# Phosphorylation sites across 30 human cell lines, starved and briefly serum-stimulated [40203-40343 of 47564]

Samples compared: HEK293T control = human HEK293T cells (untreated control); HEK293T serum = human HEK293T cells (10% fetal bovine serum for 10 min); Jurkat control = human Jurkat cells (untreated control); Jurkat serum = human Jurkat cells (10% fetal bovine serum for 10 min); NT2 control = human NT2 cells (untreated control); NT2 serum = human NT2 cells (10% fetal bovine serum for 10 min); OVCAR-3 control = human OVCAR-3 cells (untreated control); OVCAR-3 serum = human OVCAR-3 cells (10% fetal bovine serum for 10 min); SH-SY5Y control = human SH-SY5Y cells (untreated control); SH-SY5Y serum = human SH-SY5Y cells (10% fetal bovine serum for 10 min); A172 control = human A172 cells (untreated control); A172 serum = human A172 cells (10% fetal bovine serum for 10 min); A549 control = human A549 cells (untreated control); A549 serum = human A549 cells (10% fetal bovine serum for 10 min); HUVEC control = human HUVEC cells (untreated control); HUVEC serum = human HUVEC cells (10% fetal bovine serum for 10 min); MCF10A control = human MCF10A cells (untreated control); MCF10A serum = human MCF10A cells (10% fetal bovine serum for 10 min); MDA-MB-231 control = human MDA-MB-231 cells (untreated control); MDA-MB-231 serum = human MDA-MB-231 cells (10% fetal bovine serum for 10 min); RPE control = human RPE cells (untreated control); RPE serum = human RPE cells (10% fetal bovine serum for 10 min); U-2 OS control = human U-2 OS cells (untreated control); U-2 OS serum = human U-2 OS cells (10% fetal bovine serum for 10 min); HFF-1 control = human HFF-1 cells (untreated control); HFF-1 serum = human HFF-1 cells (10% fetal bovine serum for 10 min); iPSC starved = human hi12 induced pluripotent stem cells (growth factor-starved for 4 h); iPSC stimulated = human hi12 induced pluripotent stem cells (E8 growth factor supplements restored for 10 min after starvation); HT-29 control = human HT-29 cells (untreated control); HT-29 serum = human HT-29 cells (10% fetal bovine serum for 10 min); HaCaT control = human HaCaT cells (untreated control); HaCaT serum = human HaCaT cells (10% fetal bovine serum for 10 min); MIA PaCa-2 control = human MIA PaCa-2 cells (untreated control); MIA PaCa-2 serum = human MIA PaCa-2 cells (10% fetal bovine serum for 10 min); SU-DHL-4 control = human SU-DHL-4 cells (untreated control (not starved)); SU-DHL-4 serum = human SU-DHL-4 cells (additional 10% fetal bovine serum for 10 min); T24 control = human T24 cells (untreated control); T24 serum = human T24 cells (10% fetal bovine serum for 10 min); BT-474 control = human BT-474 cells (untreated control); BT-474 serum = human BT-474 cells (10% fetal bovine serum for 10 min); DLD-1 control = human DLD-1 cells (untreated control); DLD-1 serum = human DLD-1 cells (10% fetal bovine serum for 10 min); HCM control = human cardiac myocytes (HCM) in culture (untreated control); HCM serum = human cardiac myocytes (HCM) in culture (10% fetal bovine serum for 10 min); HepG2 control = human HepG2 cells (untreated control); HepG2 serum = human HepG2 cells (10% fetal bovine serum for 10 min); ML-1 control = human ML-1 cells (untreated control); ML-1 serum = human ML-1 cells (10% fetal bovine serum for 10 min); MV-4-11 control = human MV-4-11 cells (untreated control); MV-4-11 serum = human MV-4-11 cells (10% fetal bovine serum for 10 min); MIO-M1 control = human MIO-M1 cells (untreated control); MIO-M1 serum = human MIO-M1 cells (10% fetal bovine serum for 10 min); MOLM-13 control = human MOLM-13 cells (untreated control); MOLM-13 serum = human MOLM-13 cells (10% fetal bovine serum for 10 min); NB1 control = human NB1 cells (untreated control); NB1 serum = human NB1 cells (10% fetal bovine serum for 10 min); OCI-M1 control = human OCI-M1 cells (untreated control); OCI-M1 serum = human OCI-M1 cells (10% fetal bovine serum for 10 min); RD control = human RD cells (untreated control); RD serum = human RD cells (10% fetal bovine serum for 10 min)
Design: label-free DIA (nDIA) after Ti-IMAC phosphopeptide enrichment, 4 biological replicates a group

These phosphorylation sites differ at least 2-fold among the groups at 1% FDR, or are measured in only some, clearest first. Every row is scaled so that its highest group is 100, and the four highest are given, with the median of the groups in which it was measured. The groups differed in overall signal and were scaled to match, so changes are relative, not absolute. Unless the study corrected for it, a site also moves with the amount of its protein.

PKP4 T412 [Q99569]  U-2 OS serum (100), OVCAR-3 serum (92), BT-474 serum (49), U-2 OS control (49), median of 12 (39)
TBC1D31 S875 [Q96DN5]  T24 serum (100), HT-29 serum (17), U-2 OS serum (13), U-2 OS control (8), median of 8 (7)
CEP164 S359 [Q9UPV0]  SU-DHL-4 serum (100), SU-DHL-4 control (38), SH-SY5Y control (37), T24 serum (24), median of 6 (24)
PYROXD2 S366 and/or T370 and/or S372 [Q8N2H3]  MIO-M1 control (100), HCM control (83), HCM serum (75), MIO-M1 serum (75), median of 8 (65)
NEK4 S484 [P51957]  HEK293T control (100), MDA-MB-231 control (70), iPSC starved (58), OVCAR-3 control (50), median of 10 (13)
RRBP1 S154 [Q9P2E9]  HepG2 control (100), HCM control (63), HCM serum (63), RPE control (54), median of 10 (49)
GTF3C3 S75 [Q9Y5Q9]  NT2 control (100), Jurkat control (62), HEK293T control (31), SU-DHL-4 control (27), median of 12 (15)
ELAVL1 T32 [Q15717]  SU-DHL-4 control (100), SU-DHL-4 serum (99), MOLM-13 control (62), MOLM-13 serum (61), median of 10 (55)
PRPF38B S318 [Q5VTL8]  HEK293T control (100), SH-SY5Y control (48), Jurkat control (32), NT2 control (30), median of 10 (18)
ANKLE2 Y865 [Q86XL3]  SH-SY5Y serum (100), MOLM-13 serum (70), SH-SY5Y control (37), SU-DHL-4 serum (21), median of 6 (21)
PPRC1 S1076 [Q5VV67]  iPSC stimulated (100), iPSC starved (93), OCI-M1 control (27), OCI-M1 serum (24), median of 6 (24)
NSD2 S56 [O96028]  MV-4-11 control (100), MV-4-11 serum (91), Jurkat control (66), Jurkat serum (43), median of 6 (43)
TOMM22 T125 [Q9NS69]  iPSC stimulated (100), iPSC starved (71), BT-474 control (56), MCF10A control (49), median of 16 (26)
ALKBH5 S96 [Q6P6C2]  HepG2 control (100), HepG2 serum (67), MDA-MB-231 control (12), MDA-MB-231 serum (9)
BCOR S177 [Q6W2J9]  SH-SY5Y control (100), SH-SY5Y serum (84), BT-474 serum (14), BT-474 control (6)
MYH14 S942 [Q7Z406]  ML-1 control (100), ML-1 serum (78), BT-474 serum (58), HT-29 serum (46), median of 12 (10)
KIAA1549 S1819 [Q9HCM3]  OVCAR-3 control (100), ML-1 serum (77), OVCAR-3 serum (29), NB1 serum (18), median of 10 (12)
RAPGEF6 Y1511 [Q8TEU7]  HFF-1 control (100), ML-1 control (78), ML-1 serum (66), MCF10A control (39), median of 10 (17)
CTIF T302 [O43310]  U-2 OS control (100), U-2 OS serum (48), ML-1 control (8), ML-1 serum (2)
ZFYVE28 S334 [Q9HCC9]  RPE serum (100), MDA-MB-231 serum (74), RPE control (18), A549 control (18), median of 6 (18)
IQGAP3 S1392 [Q86VI3]  A172 control (100), A172 serum (50), T24 control (26), U-2 OS serum (14), median of 6 (14)
JAKMIP2 S598 [Q96AA8]  RD control (100), RD serum (18), SU-DHL-4 control (10), SU-DHL-4 serum (8)
MYC T93 [P01106]  MV-4-11 control (100), MV-4-11 serum (81), MOLM-13 control (26), MOLM-13 serum (21), median of 6 (21)
SEC14L1 S226 [Q92503]  A549 serum (100), OCI-M1 serum (95), OCI-M1 control (87), MCF10A control (46), median of 6 (46)
NAV2 Y1379 [Q8IVL1]  MCF10A serum (100), MCF10A control (59), A549 control (56), HUVEC control (19), median of 6 (19)
KIAA0319L T974 [Q8IZA0]  HaCaT serum (100), MIO-M1 serum (57), HCM serum (41), MIO-M1 control (38), median of 12 (31)
LMCD1 S231 [Q9NZU5]  OVCAR-3 serum (100), OVCAR-3 control (93), U-2 OS serum (50), U-2 OS control (42), median of 6 (42)
EIF5A S100 [P63241]  MOLM-13 serum (100), MOLM-13 control (71), MV-4-11 serum (62), OCI-M1 serum (60), median of 12 (40)
TSNARE1 S88 [Q96NA8]  iPSC starved (100), OVCAR-3 serum (40), iPSC stimulated (39), OVCAR-3 control (3)
PPP1R13L S316 [Q8WUF5]  T24 control (100), HaCaT control (73), HaCaT serum (63), BT-474 serum (53), median of 18 (25)
MYO18B S1216 [Q8IUG5]  U-2 OS control (100), U-2 OS serum (83), RD control (18), RD serum (16), median of 6 (16)
AFF4 S821 [Q9UHB7]  HUVEC control (100), HUVEC serum (91), NT2 control (25), NT2 serum (17)
FCHO2 S536 [Q0JRZ9]  A172 serum (100), A172 control (76), U-2 OS serum (63), HFF-1 serum (59), median of 16 (30)
MTA2 T237 [O94776]  MOLM-13 serum (100), MOLM-13 control (81), OCI-M1 control (24), OCI-M1 serum (3)
DPPA4 S25 [Q7L190]  NT2 control (100), NT2 serum (3)
RACGAP1 S170 [Q9H0H5]  NT2 serum (100), U-2 OS serum (23), NT2 control (14), iPSC stimulated (12), median of 8 (10)
ARHGEF10 S388 [O15013]  RPE serum (100), iPSC stimulated (79), HUVEC control (32), RPE control (7), median of 6 (7)
DIP2A T326 [Q14689]  HCM serum (100), HCM control (92), HFF-1 serum (9), HFF-1 control (6)
NRBP1 T232 [Q9UHY1]  MIO-M1 serum (100), MIO-M1 control (55), ML-1 serum (33), A172 serum (16), median of 8 (15)
ROBO1 S1435 [Q9Y6N7]  SU-DHL-4 serum (100), SU-DHL-4 control (7)
TBX2 T335 [Q13207]  HCM control (100), MIA PaCa-2 serum (99), MIA PaCa-2 control (82), HCM serum (10)
ZFHX4 S2793 [Q86UP3]  HEK293T control (100), HEK293T serum (31), T24 control (23), RD serum (13), median of 6 (13)
FNIP2 S801 [Q9P278]  NB1 serum (100), NB1 control (79), OCI-M1 control (47), OCI-M1 serum (40), median of 6 (40)
PACSIN1 S346 [Q9BY11]  iPSC stimulated (100), MIA PaCa-2 serum (85), NT2 serum (79), NT2 control (75), median of 8 (28)
ARK2N S39 [Q96B23]  MIA PaCa-2 control (100), MIA PaCa-2 serum (28), OVCAR-3 control (23), OVCAR-3 serum (4)
TANK S225 [Q92844]  MV-4-11 serum (100), OCI-M1 control (73), MOLM-13 control (56), OCI-M1 serum (55), median of 10 (40)
GPS1 S483 [Q13098]  Jurkat control (100), HEK293T control (71), OVCAR-3 serum (39), OVCAR-3 control (35), median of 6 (35)
NCOA7 S500 [Q8NI08]  NB1 control (100), NB1 serum (81), Jurkat control (60), Jurkat serum (43), median of 10 (27)
LCP2 Y380 [Q13094]  MV-4-11 control (100), MV-4-11 serum (42), MOLM-13 control (15), MOLM-13 serum (4)
SIX4 S415 [Q9UIU6]  RD serum (100), U-2 OS serum (86), U-2 OS control (15), RD control (3)
MID1 S311 [O15344]  A549 serum (100), A549 control (89), NT2 serum (20), NT2 control (19), median of 6 (19)
SPOCD1 S251 [Q6ZMY3]  U-2 OS serum (100), HEK293T serum (66), A549 serum (28), U-2 OS control (14), median of 6 (14)
RAB2A S110 [P61019]  NT2 serum (100), MCF10A control (60), NB1 control (27), NB1 serum (18), median of 6 (18)
ARHGEF18 S225 [Q6ZSZ5]  MOLM-13 serum (100), MOLM-13 control (75), MV-4-11 serum (37), MV-4-11 control (4)
FLNB T2017 [O75369]  DLD-1 control (100), DLD-1 serum (46), MDA-MB-231 control (40), MCF10A control (33), median of 8 (24)
G2E3 S319 [Q7L622]  iPSC starved (100), MDA-MB-231 control (51), T24 control (33), MOLM-13 serum (33), median of 12 (21)
CCDC88C S1023 [Q9P219]  OVCAR-3 control (100), SU-DHL-4 control (30), SU-DHL-4 serum (29), Jurkat control (18), median of 8 (15)
TAX1BP1 S138 [Q86VP1]  iPSC stimulated (100), NT2 serum (74), iPSC starved (29), NT2 control (9)
ATF7IP S486 [Q6VMQ6]  NT2 control (100), SU-DHL-4 control (89), MIA PaCa-2 control (58), SU-DHL-4 serum (47), median of 12 (23)
SRSF6 S301 [Q13247]  NT2 control (100), HepG2 control (95), RD control (66), RD serum (45), median of 12 (25)
SMARCD1 T515 [Q96GM5]  SH-SY5Y control (100), iPSC starved (87), NT2 control (82), iPSC stimulated (74), median of 10 (56)
LRCH3 S633 [Q96II8]  SH-SY5Y serum (100), A172 control (99), MV-4-11 serum (62), MV-4-11 control (59), median of 12 (21)
RTN4 T188 [Q9NQC3]  RD control (100), RD serum (87), NT2 control (47), NT2 serum (41), median of 6 (41)
CLDN16 S208 [Q9Y5I7]  ML-1 serum (100), ML-1 control (46), OVCAR-3 control (15), OVCAR-3 serum (15)
UPF3A S329 [Q9H1J1]  SU-DHL-4 serum (100), SU-DHL-4 control (80), MOLM-13 serum (65), U-2 OS serum (63), median of 12 (55)
L1TD1 S167 [Q5T7N2]  NT2 serum (100), NT2 control (3)
COL17A1 S62 [Q9UMD9]  HaCaT control (100), MCF10A control (89), MCF10A serum (53), HaCaT serum (40), median of 6 (40)
DDX47 T434 [Q9H0S4]  MIA PaCa-2 serum (100), MIA PaCa-2 control (68), HaCaT serum (37), T24 control (25), median of 10 (21)
PRKAB1 Y187 [Q9Y478]  U-2 OS serum (100), U-2 OS control (33), MDA-MB-231 control (24), MDA-MB-231 serum (4)
ZNF703 S281 [Q9H7S9]  HEK293T control (100), HEK293T serum (73), HT-29 serum (43), HFF-1 serum (33), median of 12 (18)
AMIGO1 T469 [Q86WK6]  MIA PaCa-2 control (100), MIA PaCa-2 serum (3)
GRHL2 T164 [Q6ISB3]  BT-474 serum (100), MCF10A serum (71), DLD-1 serum (67), HaCaT serum (56), median of 10 (17)
IRX5 S377 [P78411]  BT-474 control (100), BT-474 serum (92), MCF10A control (55), MCF10A serum (28), median of 6 (28)
ARFGEF2 T616 [Q9Y6D5]  BT-474 control (100), BT-474 serum (88), MDA-MB-231 control (32), MDA-MB-231 serum (7)
AFG2A S279 [Q8NB90]  HEK293T control (100), T24 serum (77), HEK293T serum (11), T24 control (4)
MAST4 S261 [O15021]  MCF10A serum (100), HaCaT serum (97), T24 serum (30), HCM serum (21), median of 12 (8)
IRS2 S1148 [Q9Y4H2]  OVCAR-3 serum (100), ML-1 serum (93), ML-1 control (84), MDA-MB-231 control (68), median of 18 (29)
ECI2 T141 [O75521]  HepG2 serum (100), NT2 serum (89), A172 serum (30), RPE control (28), median of 10 (19)
PDHX S65 [O00330]  HepG2 control (100), HepG2 serum (77), OCI-M1 serum (38), ML-1 control (20), median of 6 (20)
HOXC9 S145 [P31274]  SH-SY5Y serum (100), SH-SY5Y control (33), U-2 OS serum (29), BT-474 serum (24), median of 14 (20)
PCNX3 S244 [Q9H6A9]  HaCaT serum (100), HEK293T control (68), HaCaT control (52), SH-SY5Y control (35), median of 10 (20)
ARHGEF11 S242 [O15085]  DLD-1 control (100), ML-1 serum (12), ML-1 control (12), NB1 serum (8), median of 6 (8)
KIF21B T1244 [O75037]  MOLM-13 control (100), OCI-M1 serum (85), MOLM-13 serum (83), U-2 OS control (33), median of 10 (20)
MBD3 Y52 [O95983]  SH-SY5Y control (100), SH-SY5Y serum (4)
ECT2 T422 [Q9H8V3]  MIA PaCa-2 control (100), NT2 serum (87), NT2 control (70), A549 serum (70), median of 14 (55)
KIF4A S507 [O95239]  U-2 OS serum (100), U-2 OS control (87), A172 serum (12), A172 control (4)
POLR1A T360 [O95602]  Jurkat control (100), Jurkat serum (85), OCI-M1 control (23), OCI-M1 serum (17)
CENPV S30 [Q7Z7K6]  MIA PaCa-2 control (100), NB1 control (29), NB1 serum (9), MIA PaCa-2 serum (6)
NMNAT1 T119 [Q9HAN9]  A172 control (100), A172 serum (5)
GTSE1 T411 [Q9NYZ3]  Jurkat serum (100), iPSC stimulated (49), iPSC starved (47), Jurkat control (6)
MAP4K4 Y1227 [O95819]  SU-DHL-4 control (100), SU-DHL-4 serum (39), MV-4-11 serum (16), MV-4-11 control (10)
MTCL2 S1504 [O94964]  A172 control (100), A172 serum (7)
RIMS2 S300 [Q9UQ26]  SU-DHL-4 serum (100), SU-DHL-4 control (59), NT2 control (24), NT2 serum (6)
REEP4 S160 [Q9H6H4]  BT-474 control (100), NT2 serum (70), DLD-1 control (69), A549 serum (39), median of 14 (22)
KIF4A S407 [O95239]  RD control (100), RD serum (50), HT-29 control (15), HT-29 serum (7)
HYCC1 S485 [Q9BYI3]  MCF10A control (100), SU-DHL-4 serum (82), SU-DHL-4 control (68), A172 control (62), median of 8 (39)
HERC1 S3488 [Q15751]  iPSC stimulated (100), iPSC starved (6)
NFIX S322 [Q14938]  ML-1 control (100), ML-1 serum (89), HCM serum (47), MIO-M1 serum (12), median of 6 (12)
FNIP2 S208 [Q9P278]  HT-29 serum (100), HepG2 serum (62), RD serum (55), RD control (51), median of 18 (33)
PALMD T278 [Q9NP74]  HUVEC control (100), HUVEC serum (88), RD serum (24), RD control (19)
MAP1S S741 [Q66K74]  Jurkat serum (100), HUVEC serum (93), RD serum (86), OCI-M1 control (61), median of 18 (35)
SRP19 S8 [P09132]  OVCAR-3 serum (100), Jurkat control (95), Jurkat serum (83), OVCAR-3 control (79), median of 6 (79)
LRRFIP1 T587 [Q32MZ4]  NB1 control (100), NB1 serum (87), HCM serum (38), DLD-1 serum (21), median of 10 (21)
TJP2 S424 [Q9UDY2]  HaCaT control (100), HaCaT serum (94), T24 serum (59), iPSC stimulated (52), median of 18 (36)
PIEZO2 S1836 [Q9H5I5]  HepG2 control (100), MIO-M1 control (68), MIO-M1 serum (49), HCM control (48), median of 8 (41)
PAAT S254 [Q9H8K7]  Jurkat control (100), Jurkat serum (47), HEK293T control (7), HEK293T serum (5)
LYSMD1 S26 [Q96S90]  ML-1 serum (100), ML-1 control (61), HEK293T control (55), HEK293T serum (50), median of 6 (50)
RBMS2 Y24 [Q15434]  A172 control (100), A172 serum (61), HCM serum (33), HCM control (23), median of 8 (14)
SORBS2 T292 [O94875]  MIO-M1 control (100), MIO-M1 serum (3)
KRBA1 T436 [A5PL33]  MIO-M1 control (100), MIO-M1 serum (3)
SIX6 S225 [O95475]  Jurkat serum (100), Jurkat control (62), SH-SY5Y serum (11), SH-SY5Y control (9)
PMS1 S449 [P54277]  NT2 serum (100), iPSC stimulated (72), iPSC starved (32), U-2 OS control (27), median of 6 (27)
TNS4 S386 [Q8IZW8]  MCF10A control (100), MCF10A serum (71), DLD-1 control (38), HT-29 serum (26), median of 6 (26)
RIPK2 S374 [O43353]  HFF-1 control (100), HFF-1 serum (25), OVCAR-3 serum (22), OVCAR-3 control (21), median of 6 (21)
DGCR2 S542 [P98153]  MCF10A serum (100), ML-1 serum (78), ML-1 control (40), Jurkat control (31), median of 6 (31)
INVS Y295 [Q9Y283]  DLD-1 control (100), DLD-1 serum (98), OCI-M1 control (74), Jurkat control (66), median of 12 (61)
DOCK5 S203 [Q9H7D0]  HCM control (100), HCM serum (64), NB1 control (56), NB1 serum (53), median of 6 (53)
EPS8 S57 [Q12929]  A549 serum (100), U-2 OS serum (82), MDA-MB-231 control (80), RD serum (75), median of 10 (50)
SPTBN1 S2110 [Q01082]  U-2 OS control (100), U-2 OS serum (82), ML-1 control (5), ML-1 serum (3)
ALPK2 S88 [Q86TB3]  HFF-1 control (100), HFF-1 serum (78), U-2 OS serum (67), MDA-MB-231 control (27), median of 6 (27)
HINT2 T47 [Q9BX68]  OCI-M1 control (100), OCI-M1 serum (39), DLD-1 control (15), DLD-1 serum (6)
RABL3 S110 [Q5HYI8]  MOLM-13 serum (100), MOLM-13 control (77), SU-DHL-4 control (61), MIO-M1 serum (53), median of 6 (53)
DLGAP5 T784 [Q15398]  iPSC starved (100), iPSC stimulated (72), U-2 OS serum (70), T24 serum (53), median of 12 (32)
DGKZ S705 [Q13574]  MOLM-13 serum (100), Jurkat serum (51), MOLM-13 control (31), Jurkat control (7)
FGFR1 Y654 [P11362]  OVCAR-3 control (100), OVCAR-3 serum (92), iPSC stimulated (48), iPSC starved (7)
NCDN S409 [Q9UBB6]  MOLM-13 serum (100), OCI-M1 serum (88), MOLM-13 control (80), OCI-M1 control (76), median of 6 (76)
SCN9A S535 [Q15858]  RD control (100), RD serum (73), HFF-1 serum (30), HFF-1 control (4)
NCKIPSD Y47 [Q9NZQ3]  NB1 control (100), NB1 serum (69), HCM serum (18), OVCAR-3 serum (15), median of 6 (15)
RNF31 S664 [Q96EP0]  ML-1 control (100), HUVEC control (60), ML-1 serum (57), HepG2 serum (55), median of 14 (24)
ACSL3 Y286 [O95573]  HT-29 control (100), ML-1 control (66), RPE control (54), RD control (50), median of 24 (25)
PJA1 S389 [Q8NG27]  OVCAR-3 serum (100), OVCAR-3 control (5)
AMOT S1059 [Q4VCS5]  NT2 control (100), HFF-1 serum (89), SH-SY5Y control (89), NT2 serum (43), median of 8 (41)
BAZ2B S690 [Q9UIF8]  HUVEC serum (100), HT-29 control (60), HT-29 serum (60), HUVEC control (11), median of 6 (11)
BRCA2 T431 [P51587]  Jurkat control (100), Jurkat serum (83), U-2 OS control (8), U-2 OS serum (7)
BLTP1 S3848 [Q2LD37]  HT-29 serum (100), DLD-1 control (93), HT-29 control (91), BT-474 control (65), median of 10 (29)
METTL13 Y282 [Q8N6R0]  OCI-M1 control (100), OCI-M1 serum (51), SU-DHL-4 serum (21), SU-DHL-4 control (4)
HNRNPDL S44 [O14979]  SH-SY5Y control (100), OVCAR-3 serum (20), NT2 serum (17), NT2 control (17), median of 6 (17)
RGS14 S263 [O43566]  SU-DHL-4 serum (100), SU-DHL-4 control (6)
EXPH5 S227 [Q8NEV8]  HT-29 serum (100), HaCaT serum (67), HT-29 control (52), HaCaT control (44), median of 8 (28)
MDN1 S1754 [Q9NU22]  iPSC stimulated (100), iPSC starved (89), Jurkat serum (79), NT2 control (64), median of 14 (47)
BUD13 S567 [Q9BRD0]  T24 control (100), HaCaT control (97), HaCaT serum (71), T24 serum (67), median of 6 (67)